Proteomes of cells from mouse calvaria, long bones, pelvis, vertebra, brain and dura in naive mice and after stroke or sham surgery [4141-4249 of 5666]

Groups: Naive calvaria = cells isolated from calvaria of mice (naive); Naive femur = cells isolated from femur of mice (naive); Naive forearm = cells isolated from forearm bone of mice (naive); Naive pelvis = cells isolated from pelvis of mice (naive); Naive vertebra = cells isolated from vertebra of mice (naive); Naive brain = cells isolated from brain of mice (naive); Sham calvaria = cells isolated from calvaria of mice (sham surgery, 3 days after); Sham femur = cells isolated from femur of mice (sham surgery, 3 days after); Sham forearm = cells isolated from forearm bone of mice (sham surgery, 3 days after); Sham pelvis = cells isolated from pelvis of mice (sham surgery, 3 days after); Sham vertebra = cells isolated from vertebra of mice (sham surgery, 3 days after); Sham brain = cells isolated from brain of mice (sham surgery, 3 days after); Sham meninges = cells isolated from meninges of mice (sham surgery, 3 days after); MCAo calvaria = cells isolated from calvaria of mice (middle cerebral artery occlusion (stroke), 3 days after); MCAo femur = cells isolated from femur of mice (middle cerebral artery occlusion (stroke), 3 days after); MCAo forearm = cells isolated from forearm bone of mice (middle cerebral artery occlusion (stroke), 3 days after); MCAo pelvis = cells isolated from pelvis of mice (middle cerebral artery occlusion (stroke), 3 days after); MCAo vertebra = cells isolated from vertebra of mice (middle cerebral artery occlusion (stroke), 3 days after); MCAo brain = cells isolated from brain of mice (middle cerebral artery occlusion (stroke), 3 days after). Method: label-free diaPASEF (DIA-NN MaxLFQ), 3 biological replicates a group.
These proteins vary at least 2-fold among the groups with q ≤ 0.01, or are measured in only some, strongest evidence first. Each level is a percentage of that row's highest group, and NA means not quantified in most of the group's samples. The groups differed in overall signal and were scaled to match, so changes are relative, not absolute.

gene	protein	Naive calvaria	Naive femur	Naive forearm	Naive pelvis	Naive vertebra	Naive brain	Sham calvaria	Sham femur	Sham forearm	Sham pelvis	Sham vertebra	Sham brain	Sham meninges	MCAo calvaria	MCAo femur	MCAo forearm	MCAo pelvis	MCAo vertebra	MCAo brain
Zfpl1	Zinc finger protein-like 1	56	49	62	50	51	22	100	53	80	73	60	NA	NA	NA	75	44	47	43	NA
Chchd1	Small ribosomal subunit protein mS37	NA	40	31	34	33	40	NA	42	54	50	60	100	NA	NA	37	28	35	54	78
Cst7	Cystatin-F	29	41	NA	35	24	NA	89	100	66	53	50	NA	NA	71	58	85	93	82	NA
Prune1	Exopolyphosphatase PRUNE1	55	44	52	46	60	100	NA	51	44	46	46	84	NA	80	NA	45	51	59	93
Sema4a	Semaphorin-4A	28	32	34	38	36	31	100	50	40	41	38	38	NA	36	72	45	49	49	33
Kcnd1	A-type voltage-gated potassium channel KCND1	NA	26	43	39	45	NA	NA	53	46	NA	68	NA	NA	NA	NA	59	71	100	NA
Trappc2l	Trafficking protein particle complex subunit 2-like protein	NA	NA	NA	NA	28	68	NA	35	36	NA	42	100	NA	NA	NA	26	50	31	42
Gimap1	GTPase IMAP family member 1	NA	35	33	41	NA	NA	NA	27	NA	26	49	NA	NA	NA	100	56	44	44	NA
Sms	Spermine synthase	53	42	40	43	45	59	NA	49	41	44	51	72	NA	65	NA	58	66	53	100
Sdf2	Stromal cell-derived factor 2	35	46	37	37	52	55	NA	43	53	38	62	69	100	43	NA	36	40	44	76
Nup160	Nuclear pore complex protein Nup160	95	51	58	57	59	59	64	41	48	41	40	34	100	71	39	48	62	68	37
Pira12	Paired-Ig-like receptor A12	48	57	NA	52	67	NA	NA	31	54	46	57	NA	NA	73	82	78	100	91	NA
Sh2d4a	SH2 domain-containing protein 4A	NA	54	50	48	NA	NA	96	80	99	100	54	NA	NA	NA	29	48	41	NA	NA
Tapt1	Transmembrane anterior posterior transformation protein 1	86	72	72	73	96	93	NA	56	56	54	49	94	NA	NA	69	42	65	100	34
Aldh16a1	Aldehyde dehydrogenase family 16 member A1	88	63	74	63	62	NA	92	74	70	60	70	NA	44	89	93	90	100	79	NA
Pttg1ip	Pituitary tumor-transforming gene 1 protein-interacting protein	NA	39	28	29	32	NA	NA	67	61	49	67	39	NA	NA	100	47	44	NA	33
Fhod3	FH1/FH2 domain-containing protein 3	100	88	73	100	79	NA	NA	99	56	60	63	NA	NA	44	52	61	74	62	NA
Ptprk	Receptor-type tyrosine-protein phosphatase kappa	58	NA	NA	NA	NA	27	100	NA	NA	NA	NA	27	64	94	NA	NA	NA	NA	30
Thumpd3	tRNA (guanine(6)-N(2))-methyltransferase THUMP3	100	93	100	96	57	51	58	68	74	83	42	25	NA	NA	63	71	59	52	24
Kdm2b	Lysine-specific demethylase 2B	NA	31	NA	22	NA	NA	NA	NA	64	42	84	NA	NA	NA	100	NA	NA	NA	NA
Rapgef2	Rap guanine nucleotide exchange factor 2	NA	32	38	35	81	90	NA	38	38	34	47	100	NA	NA	60	39	36	50	84
Me2	NAD-dependent malic enzyme, mitochondrial	100	68	74	68	87	55	78	75	72	87	86	47	61	86	68	78	88	95	46
Cct2	T-complex protein 1 subunit beta	63	72	76	69	61	61	65	69	65	65	62	50	40	66	55	100	91	70	85
Gnai3	Guanine nucleotide-binding protein G(i) subunit alpha-3	89	49	60	56	54	75	100	67	49	50	62	60	70	68	31	66	65	52	42
Ranbp10	Ran-binding protein 10	75	87	84	100	79	40	NA	93	92	69	59	38	NA	50	65	66	60	59	53
Grin1	Glutamate receptor ionotropic, NMDA 1	NA	NA	NA	NA	NA	100	NA	NA	NA	NA	NA	50	NA	NA	NA	NA	NA	NA	65
Bnc2	Zinc finger protein basonuclin-2	51	87	87	84	68	NA	37	100	58	73	46	NA	NA	63	48	74	67	48	NA
Hsp90ab1	Heat shock protein HSP 90-beta	100	76	94	81	76	82	78	88	94	76	85	69	41	97	44	86	79	75	83
Arhgap18	Rho GTPase-activating protein 18	31	45	43	40	33	NA	NA	40	38	41	27	NA	NA	53	100	28	34	28	NA
Wrn	Bifunctional 3'-5' exonuclease/ATP-dependent helicase WRN	33	51	43	51	43	35	65	54	50	47	79	NA	69	87	48	100	71	69	NA
Acp3	Prostatic acid phosphatase	NA	36	42	38	51	NA	57	65	61	80	68	NA	NA	NA	84	57	81	100	NA
Las1l	Ribosomal biogenesis protein LAS1L	NA	29	33	32	30	NA	40	31	32	29	36	NA	NA	NA	88	33	38	48	100
Casp1	Caspase-1	92	91	87	93	81	NA	66	87	93	97	75	NA	NA	83	82	100	96	83	NA
Fmn2	Formin-2	NA	NA	NA	NA	NA	67	NA	NA	NA	NA	NA	98	NA	NA	NA	NA	NA	39	100
Shroom3	Protein Shroom3	30	57	47	48	42	37	36	63	70	65	82	100	35	73	31	78	52	58	70
Nop10	H/ACA ribonucleoprotein complex subunit 3	45	36	44	37	38	NA	100	50	56	51	56	31	51	56	45	52	61	38	NA
Nlrc4	NLR family CARD domain-containing protein 4	NA	NA	17	NA	19	84	NA	NA	NA	NA	NA	100	NA	NA	NA	NA	NA	NA	46
Was	Actin nucleation-promoting factor WAS	62	92	87	91	71	NA	79	87	100	82	70	NA	36	78	93	88	79	67	NA
Erc2	ERC protein 2	NA	NA	NA	NA	NA	49	NA	NA	NA	NA	NA	61	NA	NA	NA	NA	NA	NA	100
Opalin	Opalin	NA	NA	NA	NA	NA	25	NA	NA	NA	NA	NA	62	NA	NA	NA	NA	NA	NA	100
Tbc1d17	TBC1 domain family member 17	37	38	43	38	48	69	50	33	34	42	52	38	100	43	38	29	33	31	58
Mrps16	Small ribosomal subunit protein bS16m	NA	59	55	61	100	96	NA	45	36	59	54	74	NA	NA	58	50	61	81	68
Cyp2d22	Cytochrome P450	NA	NA	NA	NA	NA	60	NA	NA	NA	NA	43	63	100	NA	NA	NA	NA	37	53
Pon1	Serum paraoxonase/arylesterase 1	NA	NA	NA	NA	NA	NA	100	NA	NA	NA	25	NA	NA	NA	NA	NA	NA	NA	NA
Serpinb6	Serpin B6	65	64	54	64	65	65	55	37	43	37	54	77	100	63	53	47	50	73	47
Ist1	IST1 homolog	59	44	45	40	42	63	44	51	37	39	50	96	34	73	51	49	49	54	100
Csad	Cysteine sulfinic acid decarboxylase	100	NA	NA	NA	56	69	NA	NA	NA	NA	31	96	NA	NA	NA	NA	47	NA	60
Ss18	Protein SSXT	33	85	59	74	39	NA	NA	82	65	41	46	NA	NA	64	86	100	96	60	NA
Ncoa5	Nuclear receptor coactivator 5	54	48	51	53	53	50	49	64	60	49	49	100	93	62	66	69	60	46	91
Psmb3	Proteasome subunit beta type-3	86	57	63	55	57	72	57	36	42	52	50	49	59	100	35	62	71	80	62
Col14a1	Collagen alpha-1(XIV) chain	47	NA	NA	NA	33	NA	43	NA	NA	NA	16	NA	100	39	NA	NA	NA	20	NA
Sil1	Nucleotide exchange factor SIL1	77	58	77	69	72	31	NA	52	38	66	62	NA	100	NA	98	78	76	82	45
Emc4	ER membrane protein complex subunit 4	86	92	88	79	93	66	NA	66	90	100	78	51	NA	NA	73	75	86	90	32
Prp4k	Serine/threonine-protein kinase PRP4 homolog	49	75	73	79	70	NA	79	78	69	74	53	42	100	67	77	83	91	67	NA
Dpep1	Dipeptidase 1	52	70	73	43	64	NA	39	37	59	40	44	NA	48	24	100	35	41	43	NA
Kcna5	Potassium voltage-gated channel subfamily A member 5	NA	NA	NA	NA	NA	100	NA	NA	NA	NA	NA	NA	NA	NA	NA	NA	NA	NA	32
Kel	Kell blood group glycoprotein homolog	76	100	79	99	68	NA	NA	58	57	54	46	NA	NA	NA	66	50	49	33	NA
Sh3bgrl	Adapter Sh3bgrl	46	87	80	77	58	35	39	89	81	85	68	56	34	63	53	100	72	53	69
Ankrd28	Serine/threonine-protein phosphatase 6 regulatory ankyrin repeat subunit A	NA	54	55	58	36	100	NA	48	39	35	45	46	NA	63	50	58	55	82	63
Slc39a7	Zinc transporter SLC39A7	NA	49	46	43	52	47	NA	34	46	45	93	86	100	NA	69	63	45	50	84
Cep41	Centrosomal protein of 41 kDa	NA	NA	NA	27	82	NA	NA	34	40	39	100	55	NA	NA	NA	30	NA	94	49
Ptpn11	Tyrosine-protein phosphatase non-receptor type 11	65	74	66	69	61	100	75	51	56	51	50	77	78	69	40	66	57	56	77
Golt1b	Vesicle transport protein GOT1B	NA	NA	NA	NA	28	NA	NA	31	75	36	70	79	100	NA	51	NA	NA	26	NA
Enpp3	Ectonucleotide pyrophosphatase/phosphodiesterase family member 3	NA	NA	30	35	25	NA	46	51	100	42	45	NA	NA	NA	NA	NA	NA	NA	NA
P10404	MLV-related proviral Env polyprotein	44	73	70	68	61	NA	48	89	91	100	82	NA	NA	43	60	60	61	44	NA
Clec12a	C-type lectin domain family 12 member A	69	87	85	94	81	NA	77	89	83	98	98	NA	NA	65	64	100	89	71	NA
Lgi3	Leucine-rich repeat LGI family member 3	NA	NA	NA	NA	NA	100	NA	NA	NA	NA	60	66	NA	NA	NA	NA	NA	29	86
Rai14	Ankycorbin	NA	NA	NA	NA	NA	NA	NA	NA	NA	NA	20	NA	100	NA	NA	NA	NA	NA	NA
Emd	Emerin	36	67	55	58	54	37	31	47	62	51	46	58	59	38	25	59	35	37	100
Kcnj4	Inward rectifier potassium channel 4	NA	NA	NA	100	96	70	NA	NA	NA	NA	NA	32	NA	NA	NA	NA	NA	NA	46
Pde1b	Dual specificity calcium/calmodulin-dependent 3',5'-cyclic nucleotide phosphodiesterase 1B	NA	NA	NA	NA	19	100	NA	NA	NA	NA	NA	65	16	NA	NA	NA	NA	NA	68
Sdk2	Protein sidekick-2	NA	96	72	59	60	100	NA	62	61	69	38	77	NA	NA	NA	50	58	47	75
Mad2l1	Mitotic spindle assembly checkpoint protein MAD2A	86	99	98	95	77	NA	89	89	68	63	60	NA	33	100	58	90	74	62	NA
Mrpl19	Large ribosomal subunit protein bL19m	49	87	75	64	100	77	NA	66	29	61	57	85	NA	NA	NA	59	62	92	61
Adissp	Adipose-secreted signaling protein	100	62	60	67	53	61	NA	50	56	56	51	66	NA	NA	43	40	51	49	58
Itga5	Integrin alpha-5	47	70	66	54	67	NA	45	54	55	60	56	NA	100	NA	70	47	50	66	32
Ptgfrn	Prostaglandin F2 receptor negative regulator	NA	NA	NA	NA	46	87	NA	29	NA	36	36	92	NA	NA	NA	NA	NA	NA	100
Lamtor4	Ragulator complex protein LAMTOR4	64	28	28	NA	45	40	NA	50	47	45	29	42	NA	NA	100	26	73	56	25
Dhrsx	Polyprenol dehydrogenase	NA	20	39	25	37	NA	NA	37	38	31	39	NA	NA	NA	100	64	45	61	NA
Vrk3	Serine/threonine-protein kinase VRK3	62	64	84	86	55	NA	61	96	100	96	86	NA	30	58	100	75	86	84	NA
Actr3	Actin-related protein 3	72	54	65	65	59	63	94	73	71	67	71	59	36	91	49	93	100	97	68
Coa5	Cytochrome c oxidase assembly factor 5	NA	25	23	NA	29	33	NA	29	24	26	28	36	NA	NA	NA	24	35	34	100
Fcgr4	Low affinity immunoglobulin gamma Fc region receptor III-A	61	46	55	58	69	NA	42	66	100	95	84	NA	NA	NA	NA	78	96	98	NA
Pgp	Glycerol-3-phosphate phosphatase	46	50	54	51	49	69	58	74	71	66	69	70	37	78	72	70	71	67	100
Serpina1c	Alpha-1-antitrypsin 1-3	47	63	56	88	100	NA	66	33	51	42	58	NA	33	54	34	55	49	78	NA
Pfkfb1/Pfkfb4	6-phosphofructo-2-kinase/fructose-2,6-bisphosphatase 1	NA	65	62	70	55	30	49	92	71	71	78	NA	NA	NA	NA	78	100	70	NA
Thoc7	THO complex subunit 7 homolog	NA	64	68	84	63	32	100	55	80	67	65	45	87	100	NA	69	68	79	45
Gak	Cyclin-G-associated kinase	69	75	77	67	76	99	66	80	78	82	58	97	NA	44	89	77	81	81	100
Slc25a25	Mitochondrial adenyl nucleotide antiporter SLC25A25	NA	NA	NA	NA	NA	90	NA	NA	NA	NA	37	79	100	NA	NA	NA	NA	NA	67
Skt	Sickle tail protein	NA	NA	24	NA	NA	71	NA	NA	NA	NA	NA	92	NA	NA	NA	NA	NA	NA	100
Mup2	Major urinary protein 2	90	47	38	41	93	NA	NA	NA	NA	NA	34	NA	100	50	NA	NA	NA	NA	NA
Susd2	Sushi domain-containing protein 2	NA	68	51	41	60	67	NA	38	37	38	50	61	64	NA	100	34	31	52	66
Ppp1r8	Nuclear inhibitor of protein phosphatase 1	54	47	47	41	39	NA	100	59	77	63	45	NA	NA	37	67	60	49	50	NA
Camk1	Calcium/calmodulin-dependent protein kinase type 1	57	37	45	42	48	96	NA	27	37	30	47	58	NA	NA	NA	40	48	53	100
Ipo7	Importin-7	97	75	85	78	66	92	70	68	73	69	59	63	44	100	94	96	94	76	81
Xkr7	XK-related protein 7	NA	74	78	70	81	51	NA	45	67	73	62	NA	100	38	NA	56	67	68	43
Cox7a2l	Cytochrome c oxidase subunit 7A2-like, mitochondrial	NA	48	38	40	76	100	NA	44	NA	60	64	98	NA	NA	NA	55	NA	83	93
Crbn	Protein cereblon	NA	NA	NA	NA	NA	33	NA	NA	NA	NA	NA	100	NA	NA	NA	NA	NA	NA	NA
Hpf1	Histone PARylation factor 1	58	95	95	95	74	NA	51	87	100	79	71	NA	NA	63	87	84	80	72	NA
Shc1	SHC-transforming protein 1	63	58	58	62	48	NA	94	82	85	66	56	87	NA	NA	100	68	58	51	33
Pgm3	Phosphoacetylglucosamine mutase	25	23	30	20	21	37	69	32	37	27	34	39	50	45	100	33	42	31	48
Slk	STE20-like serine/threonine-protein kinase	50	80	65	66	55	45	80	89	100	81	73	66	NA	81	53	77	68	53	63
Gbp3	Guanylate-binding protein 3	46	60	58	58	50	NA	100	65	69	63	59	NA	NA	54	51	65	66	44	NA
Smdt1	Essential MCU regulator, mitochondrial	20	21	25	19	35	44	NA	32	15	42	30	34	45	NA	42	23	40	21	100
Stat5b	Signal transducer and activator of transcription 5B	NA	59	59	62	68	28	NA	45	49	63	49	NA	NA	79	100	70	86	76	NA
Gpt2	Alanine aminotransferase 2	NA	100	NA	NA	65	72	NA	NA	NA	24	49	62	NA	NA	NA	NA	NA	42	75
Ppig	Peptidyl-prolyl cis-trans isomerase G	67	61	63	52	45	31	37	51	62	58	52	35	52	100	32	52	59	56	30
Sv2c	Synaptic vesicle glycoprotein 2C	NA	NA	NA	NA	NA	96	NA	NA	NA	NA	31	80	NA	NA	NA	NA	NA	NA	100
Zfp790	Zfp790 protein	NA	56	56	54	67	42	NA	61	48	62	48	NA	NA	NA	81	92	100	86	48